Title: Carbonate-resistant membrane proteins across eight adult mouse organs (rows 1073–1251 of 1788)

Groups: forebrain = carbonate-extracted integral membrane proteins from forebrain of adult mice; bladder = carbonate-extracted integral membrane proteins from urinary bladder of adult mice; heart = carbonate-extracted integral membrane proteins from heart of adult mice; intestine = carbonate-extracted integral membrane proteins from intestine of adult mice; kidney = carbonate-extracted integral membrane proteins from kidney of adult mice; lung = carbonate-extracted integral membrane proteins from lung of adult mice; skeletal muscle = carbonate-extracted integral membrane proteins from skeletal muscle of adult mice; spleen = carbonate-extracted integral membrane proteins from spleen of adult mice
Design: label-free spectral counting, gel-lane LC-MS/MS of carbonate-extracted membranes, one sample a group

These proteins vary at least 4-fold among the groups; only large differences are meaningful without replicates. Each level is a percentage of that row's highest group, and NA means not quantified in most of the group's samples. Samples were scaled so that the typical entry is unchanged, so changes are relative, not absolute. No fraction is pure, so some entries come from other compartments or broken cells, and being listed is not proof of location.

gene name	accession	name	forebrain	bladder	heart	intestine	kidney	lung	skeletal muscle	spleen
C4b	P01029	Complement C4-B	NA	16	8	5	NA	36	NA	100
Elmo1	Q8BPU7	Engulfment and cell motility protein 1	37	5	NA	NA	NA	67	NA	100
Eprs1	Q8CGC7	Bifunctional glutamate/proline--tRNA ligase	12	67	NA	16	16	44	17	100
Col1a1	P11087	Collagen alpha-1(I) chain	NA	100	NA	16	5	9	43	5
Sun1	Q9D666	SUN domain-containing protein 1	NA	100	NA	33	NA	50	NA	5
Mrc2	Q64449	C-type mannose receptor 2	NA	100	8	5	5	63	26	5
Rab27b	Q99P58	Ras-related protein Rab-27B	56	100	25	33	11	50	NA	82
Vwf	Q8CIZ8	von Willebrand factor	NA	NA	8	NA	NA	100	NA	97
Capn2	O08529	Calpain-2 catalytic subunit	6	79	8	NA	5	100	NA	10
Tmcc2	Q80W04	Transmembrane and coiled-coil domains protein 2	19	NA	NA	11	NA	100	NA	24
Bcas1	Q80YN3	Breast carcinoma-amplified sequence 1 homolog	100	NA	NA	NA	NA	NA	9	NA
Rab4b	Q91ZR1	Ras-related protein Rab-4B	100	5	NA	22	38	32	NA	34
Snap47	Q8R570	Synaptosomal-associated protein 47	100	NA	NA	NA	5	NA	NA	NA
Prkar2a	P12367	cAMP-dependent protein kinase type II-alpha regulatory subunit	100	21	17	77	5	68	9	NA
Dnm3	Q8BZ98	Dynamin-3	100	NA	NA	6	NA	5	NA	NA
Tubb4a	Q9D6F9	Tubulin beta-4A chain	100	NA	NA	NA	NA	5	NA	NA
Lrrc8a	Q80WG5	Volume-regulated anion channel subunit LRRC8A	100	42	NA	61	49	82	NA	10
Adcy2	Q80TL1	Adenylate cyclase type 2	100	NA	NA	NA	NA	NA	NA	5
Alg2	Q9DBE8	Alpha-1,3/1,6-mannosyltransferase ALG2	100	69	NA	77	55	64	17	39
Tmem126a	Q9D8Y1	Transmembrane protein 126A	31	27	100	22	49	9	61	39
Mgll	O35678	Monoglyceride lipase	75	21	100	NA	NA	36	17	15
Pkp2	Q9CQ73	Plakophilin-2	NA	16	100	83	NA	27	NA	NA
Mtx2	O88441	Metaxin-2	81	48	100	NA	55	41	17	20
Gstk1	Q9DCM2	Glutathione S-transferase kappa 1	NA	5	100	33	55	50	NA	5
Fabp4	P04117	Fatty acid-binding protein, adipocyte	NA	64	100	11	16	NA	44	NA
Mpv17	P19258	Mitochondrial inner membrane protein Mpv17	6	21	100	6	66	18	17	24
Cask	O70589	Peripheral plasma membrane protein CASK	88	48	NA	100	50	23	NA	NA
Iqgap2	Q3UQ44	Ras GTPase-activating-like protein IQGAP2	NA	NA	NA	100	17	5	NA	10
Rpl9	P51410	Large ribosomal subunit protein uL6	19	43	25	100	50	37	26	64
Aup1	P70295	Lipid droplet-regulating VLDL assembly factor AUP1	6	59	8	100	94	50	35	44
Dhcr24	Q8VCH6	Delta(24)-sterol reductase	NA	43	NA	100	77	41	NA	5
Yes1	Q04736	Tyrosine-protein kinase Yes	38	21	17	100	55	73	NA	44
Pex16	Q91XC9	Peroxisomal membrane protein PEX16	13	11	42	100	61	32	17	59
Smpdl3b	P58242	Acid sphingomyelinase-like phosphodiesterase 3b	25	59	NA	100	NA	14	44	NA
Man1b1	A2AJ15	Endoplasmic reticulum mannosyl-oligosaccharide 1,2-alpha-mannosidase	13	16	NA	100	17	9	NA	39
Prkg2	Q61410	cGMP-dependent protein kinase 2	19	5	NA	100	NA	5	NA	NA
Acad11	Q80XL6	Acyl-CoA dehydrogenase family member 11	NA	27	59	84	100	5	NA	10
H6pd	Q8CFX1	GDH/6PGL endoplasmic bifunctional protein	NA	59	NA	NA	100	60	18	NA
Amn	Q99JB7	Protein amnionless	NA	NA	NA	22	100	NA	NA	NA
Slc22a18	A0A0R4J0P7	Solute carrier family 22 member 18	NA	21	NA	61	100	23	NA	5
Suclg2	Q9Z2I8	Succinate--CoA ligase [GDP-forming] subunit beta, mitochondrial	NA	75	25	22	100	18	53	64
Dock11	A2AF47	Dedicator of cytokinesis protein 11	NA	NA	NA	NA	NA	9	NA	100
Adpgk	Q8VDL4	ADP-dependent glucokinase	6	60	17	51	28	79	53	100
Tram1	Q91V04	Translocating chain-associated membrane protein 1	NA	38	9	74	17	37	NA	100
Plgrkt	Q9D3P8	Plasminogen receptor (KT)	13	38	9	62	6	19	NA	100
Pitpna	P53810	Phosphatidylinositol transfer protein alpha isoform	71	16	9	23	6	33	NA	100
Serpinb1a	Q9D154	Leukocyte elastase inhibitor A	NA	5	NA	45	NA	42	NA	100
Arpc1b	Q9WV32	Actin-related protein 2/3 complex subunit 1B	6	71	NA	40	6	65	NA	100
Osbp	Q3B7Z2	Oxysterol-binding protein 1	NA	5	NA	34	NA	61	9	100
Rps15	P62843	Small ribosomal subunit protein uS19	26	38	26	28	6	5	27	100
Scd1	P13516	Acyl-CoA desaturase 1	NA	22	17	23	17	29	100	NA
Camk2d	Q6PHZ2	Calcium/calmodulin-dependent protein kinase type II subunit delta	72	61	35	23	NA	38	100	46
Cd9	P40240	CD9 antigen	26	50	35	17	29	38	100	36
Calcrl	Q9R1W5	Calcitonin gene-related peptide type 1 receptor	NA	NA	NA	NA	NA	100	NA	10
Cct2	P80314	T-complex protein 1 subunit beta	79	55	NA	17	23	100	9	77
Ptk7	Q8BKG3	Inactive tyrosine-protein kinase 7	NA	55	NA	6	NA	100	NA	61
Slc25a35	Q5SWT3	Solute carrier family 25 member 35	7	33	70	46	75	100	27	71
Aldh3a1	P47739	Aldehyde dehydrogenase, dimeric NADP-preferring	NA	100	NA	NA	NA	5	NA	NA
Hp1bp3	Q3TEA8	Heterochromatin protein 1-binding protein 3	13	100	NA	58	12	43	NA	77
Synpo2	Q91YE8	Synaptopodin-2	13	100	NA	NA	NA	NA	9	10
Prph	P15331	Peripherin	NA	100	NA	17	NA	NA	64	NA
Stx5	Q8K1E0	Syntaxin-5	27	62	NA	100	18	53	9	57
Bst1	Q64277	ADP-ribosyl cyclase/cyclic ADP-ribose hydrolase 2	NA	11	NA	100	18	58	NA	78
Lipe	P54310	Hormone-sensitive lipase	NA	45	NA	100	NA	58	19	NA
H2-T5	G3UXE9	Histocompatibility 2, T region locus 5	NA	NA	NA	100	NA	10	NA	16
Tmem135	Q9CYV5	Transmembrane protein 135	NA	11	18	100	88	29	NA	21
Entpd7	Q3TCT4	Ectonucleoside triphosphate diphosphohydrolase 7	NA	NA	NA	100	NA	NA	NA	5
Agmo	Q8BS35	Alkylglycerol monooxygenase	NA	NA	NA	100	NA	10	NA	NA
Alg5	Q9DB25	Dolichyl-phosphate beta-glucosyltransferase	7	6	NA	100	41	34	28	62
Lrrc8d	Q8BGR2	Volume-regulated anion channel subunit LRRC8D	7	NA	NA	100	82	5	NA	NA
Ywhah	P68510	14-3-3 protein eta	100	51	9	12	6	78	9	62
App	P12023	Amyloid-beta precursor protein	100	11	NA	41	59	49	NA	NA
Syt2	P46097	Synaptotagmin-2	100	NA	NA	6	NA	NA	NA	NA
Mapt	P10637	Microtubule-associated protein tau	100	NA	NA	NA	NA	19	9	NA
Mthfd1l	Q3V3R1	Monofunctional C1-tetrahydrofolate synthase, mitochondrial	100	79	NA	NA	NA	19	NA	62
Sh3gl2	Q62420	Endophilin-A1	100	NA	NA	6	NA	15	NA	10
Arhgap21	Q6DFV3	Rho GTPase-activating protein 21	100	NA	NA	NA	6	NA	NA	NA
Pitpnm2	Q6ZPQ6	Membrane-associated phosphatidylinositol transfer protein 2	100	NA	NA	NA	NA	29	NA	5
Map2k1	P31938	Dual specificity mitogen-activated protein kinase kinase 1	100	6	NA	NA	NA	10	NA	21
Arhgef2	Q60875	Rho guanine nucleotide exchange factor 2	100	11	NA	6	6	49	NA	42
Smpd3	Q9JJY3	Sphingomyelin phosphodiesterase 3	100	6	NA	88	NA	5	NA	NA
Kcna2	P63141	Potassium voltage-gated channel subfamily A member 2	100	NA	NA	NA	NA	NA	NA	21
Septin4	P28661	Septin-4	100	NA	NA	NA	NA	29	NA	10
Prdx5	P99029	Peroxiredoxin-5, mitochondrial	100	57	71	24	76	29	65	26
Sort1	Q6PHU5	Sortilin	100	11	NA	47	6	78	37	47
Plxna2	P70207	Plexin-A2	100	NA	NA	6	NA	NA	NA	5
Slc2a1	P17809	Solute carrier family 2, facilitated glucose transporter member 1	100	23	9	18	41	5	19	42
Map1b	P14873	Microtubule-associated protein 1B	100	NA	NA	NA	6	NA	NA	NA
Vamp3	P63024	Vesicle-associated membrane protein 3	100	23	71	77	18	49	65	52
Nat8f1	Q9JIZ0	N-acetyltransferase 8F1	NA	NA	NA	18	100	NA	NA	21
Pals1	Q9JLB2	Protein PALS1	NA	NA	NA	12	100	93	NA	NA
Acox3	Q9EPL9	Peroxisomal acyl-coenzyme A oxidase 3	NA	NA	NA	NA	100	15	NA	5
Nudt19	P11930	Acyl-coenzyme A diphosphatase NUDT19	NA	NA	NA	6	100	NA	NA	NA
Adgre1	Q61549	Adhesion G protein-coupled receptor E1	NA	NA	NA	6	NA	NA	NA	100
Cfl1	P18760	Cofilin-1	94	57	18	30	53	64	NA	100
P2rx7	Q9Z1M0	P2X purinoceptor 7	27	11	NA	12	NA	44	9	100
Cd38	P56528	ADP-ribosyl cyclase/cyclic ADP-ribose hydrolase 1	7	23	45	77	30	54	56	100
Rdh13	Q8CEE7	Retinol dehydrogenase 13	20	64	100	36	78	45	38	37
Cox8b	P48772	Cytochrome c oxidase subunit 8B, mitochondrial	NA	NA	100	NA	NA	5	9	NA
Fam210a	Q8BGY7	Protein FAM210A	14	41	100	30	60	30	57	27
Hbb-b2	P02089	Hemoglobin subunit beta-2	NA	12	100	NA	NA	40	76	16
Slc14a1	Q8VHL0	Urea transporter 1	7	35	100	NA	12	50	9	80
Atp5f1d	Q9D3D9	ATP synthase F(1) complex subunit delta, mitochondrial	41	41	100	24	42	25	66	53
Arfip1	G5E8V9	Arfaptin-1	NA	52	NA	30	NA	100	NA	5
Hspb1	P14602	Heat shock protein beta-1	NA	100	37	6	NA	71	19	NA
Prelp	Q9JK53	Prolargin	NA	100	NA	NA	NA	30	39	5
Rpl26	P61255	Large ribosomal subunit protein uL24	21	60	38	100	25	46	20	83
Gpaa1	Q9WTK3	GPI-anchor transamidase component GPAA1	35	54	9	100	56	51	69	66
Fam234a	Q8C0Z1	Protein FAM234A	28	30	38	100	31	10	10	11
Tmem120a	Q8C1E7	Transmembrane protein 120A	28	24	NA	100	50	15	NA	22
Lclat1	Q3UN02	Lysocardiolipin acyltransferase 1	21	24	66	100	56	31	39	28
Vnn1	Q9Z0K8	Pantetheinase	NA	18	NA	100	93	41	NA	NA
Lgals3	P16110	Galectin-3	NA	54	NA	100	6	51	NA	66
P10404	P10404	MLV-related proviral Env polyprotein	NA	12	9	100	50	57	NA	72
Stx18	Q8VDS8	Syntaxin-18	14	42	19	100	44	31	10	50
Slc26a2	Q62273	Sulfate transporter	NA	12	NA	100	NA	15	NA	NA
Sord	Q64442	Sorbitol dehydrogenase	NA	NA	NA	13	100	10	NA	17
Dnajc3	Q91YW3	DnaJ homolog subfamily C member 3	7	18	9	19	100	41	NA	33
Ecsit	Q9QZH6	Evolutionarily conserved signaling intermediate in Toll pathway, mitochondrial	21	12	38	25	100	16	59	50
Npc1	O35604	NPC intracellular cholesterol transporter 1	14	12	19	38	19	88	50	100
Rasgrp2	Q9QUG9	RAS guanyl-releasing protein 2	NA	NA	NA	NA	NA	5	NA	100
Lmf2	Q8C3X8	Lipase maturation factor 2	21	85	47	88	94	93	59	100
Sbds	P70122	Ribosome maturation protein SBDS	14	6	NA	NA	NA	21	NA	100
Gvin1	Q80SU7	Interferon-induced very large GTPase 1	7	NA	NA	13	NA	5	NA	100
Rbm39	Q8VH51	RNA-binding protein 39	NA	6	NA	NA	NA	NA	NA	100
Prg2	Q61878	Bone marrow proteoglycan	NA	36	9	50	NA	52	30	100
Srp68	Q8BMA6	Signal recognition particle subunit SRP68	7	6	NA	6	NA	10	NA	100
Plekho2	Q8K124	Pleckstrin homology domain-containing family O member 2	NA	6	NA	NA	NA	10	NA	100
Myo1e	E9Q634	Unconventional myosin-Ie	NA	NA	NA	6	NA	16	NA	100
Sec11c	Q9D8V7	Signal peptidase complex catalytic subunit SEC11C	7	NA	NA	82	NA	31	NA	100
Unc93b1	Q8VCW4	Protein unc-93 homolog B1	NA	24	NA	57	NA	41	NA	100
Rpl23a	P62751	Large ribosomal subunit protein uL23	14	42	38	69	38	31	40	100
Clasp2	Q8BRT1	CLIP-associating protein 2	100	6	NA	NA	NA	5	NA	17
Stxbp6	Q8R3T5	Syntaxin-binding protein 6	100	6	NA	NA	NA	52	10	NA
Pcdh7	A0A0A6YY83	Protocadherin 7	100	6	NA	NA	NA	NA	NA	NA
Adcy1	O88444	Adenylate cyclase type 1	100	NA	NA	NA	NA	5	NA	NA
Prkar1a	Q9DBC7	cAMP-dependent protein kinase type I-alpha regulatory subunit	100	48	NA	13	NA	26	NA	50
Pafah1b1	P63005	Platelet-activating factor acetylhydrolase IB subunit beta	100	18	10	NA	6	42	NA	17
Sdk2	Q6V4S5	Protein sidekick-2	100	NA	NA	NA	NA	NA	NA	6
Mink1	Q9JM52	Misshapen-like kinase 1	100	6	NA	13	NA	5	NA	22
Aqp4	P55088	Aquaporin-4	100	NA	NA	NA	6	NA	10	NA
Ywhab	Q9CQV8	14-3-3 protein beta/alpha	100	73	19	25	25	68	20	33
Prnp	P04925	Major prion protein	100	24	10	19	6	16	50	28
Micu3	Q9CTY5	Calcium uptake protein 3, mitochondrial	100	6	NA	NA	31	NA	20	NA
Scamp5	Q9JKD3	Secretory carrier-associated membrane protein 5	100	6	10	25	6	NA	NA	6
Src	P05480	Proto-oncogene tyrosine-protein kinase Src	100	48	NA	19	6	88	NA	39
Slc44a1	Q6X893	Choline transporter-like protein 1	100	55	10	88	44	52	50	28
Steap4	Q923B6	Metalloreductase STEAP4	NA	31	29	NA	NA	21	100	NA
Trap1	Q9CQN1	Heat shock protein 75 kDa, mitochondrial	50	49	86	NA	51	10	100	22
Tmem38b	Q9DAV9	Trimeric intracellular cation channel type B	NA	43	NA	6	25	42	100	17
Slc41a3	Q921R8	Solute carrier family 41 member 3	NA	NA	NA	6	NA	NA	100	6
Sod2	P09671	Superoxide dismutase [Mn], mitochondrial	93	12	77	NA	38	21	100	6
Pdk2	Q9JK42	[Pyruvate dehydrogenase (acetyl-transferring)] kinase isozyme 2, mitochondrial	14	12	38	NA	6	NA	100	NA
Naca	P70670	Nascent polypeptide-associated complex subunit alpha, muscle-specific form	NA	NA	19	13	NA	NA	100	6
Serpinb6	Q60854	Serpin B6	7	55	10	19	NA	84	100	50
Pdlim5	Q8CI51	PDZ and LIM domain protein 5	7	31	29	6	NA	31	100	22
Eng	Q63961	Endoglin	NA	6	58	6	19	100	NA	85
Snx6	Q6P8X1	Sorting nexin-6	7	31	NA	NA	13	100	NA	34
Naxd	Q9CZ42	ATP-dependent (S)-NAD(P)H-hydrate dehydratase	58	61	NA	NA	19	100	30	17
Cyp39a1	Q9JKJ9	24-hydroxycholesterol 7-alpha-hydroxylase	7	6	NA	NA	NA	100	NA	6
Epb41l5	Q8BGS1	Band 4.1-like protein 5	NA	6	NA	13	83	100	NA	NA
Kit	P05532	Mast/stem cell growth factor receptor Kit	65	NA	10	6	NA	100	NA	6
Gsta4	P24472	Glutathione S-transferase A4	NA	100	NA	7	NA	27	NA	NA
Cavin3	Q91VJ2	Caveolae-associated protein 3	NA	100	10	46	NA	43	51	11
Anxa4	P97429	Annexin A4	NA	100	NA	98	13	80	20	23
Parva	Q9EPC1	Alpha-parvin	NA	100	NA	7	6	70	NA	40
G6pdx	Q00612	Glucose-6-phosphate 1-dehydrogenase X	7	100	NA	NA	NA	70	NA	92
Rab11fip5	Q8R361	Rab11 family-interacting protein 5	52	100	NA	NA	NA	5	NA	6
Timm29	Q8BGX2	Mitochondrial import inner membrane translocase subunit Tim29	83	19	100	40	53	38	42	41
Ndufa1	O35683	NADH dehydrogenase [ubiquinone] 1 alpha subcomplex subunit 1	23	13	100	20	13	11	21	18
Atp5pf	P97450	ATP synthase peripheral stalk subunit F6, mitochondrial	38	13	100	13	26	16	52	23
Uqcr10	Q8R1I1	Cytochrome b-c1 complex subunit 9	23	19	100	27	26	16	31	23
Ndufaf4	Q9D1H6	NADH dehydrogenase [ubiquinone] 1 alpha subcomplex assembly factor 4	23	19	100	20	26	11	42	23
Slc30a9	Q5IRJ6	Proton-coupled zinc antiporter SLC30A9, mitochondrial	68	64	100	7	86	60	63	6
Cox7a2	P48771	Cytochrome c oxidase subunit 7A2, mitochondrial	68	38	100	40	73	16	42	35
Prdx2	Q61171	Peroxiredoxin-2	53	70	100	20	33	77	42	41
Surf1	P09925	Surfeit locus protein 1	23	64	100	53	79	55	42	70
Ndufaf3	Q9JKL4	NADH dehydrogenase [ubiquinone] 1 alpha subcomplex assembly factor 3	38	19	100	27	33	NA	31	6
Afg3l1	Q920A7	Mitochondrial inner membrane m-AAA protease component AFG3L1	NA	NA	100	40	99	27	10	29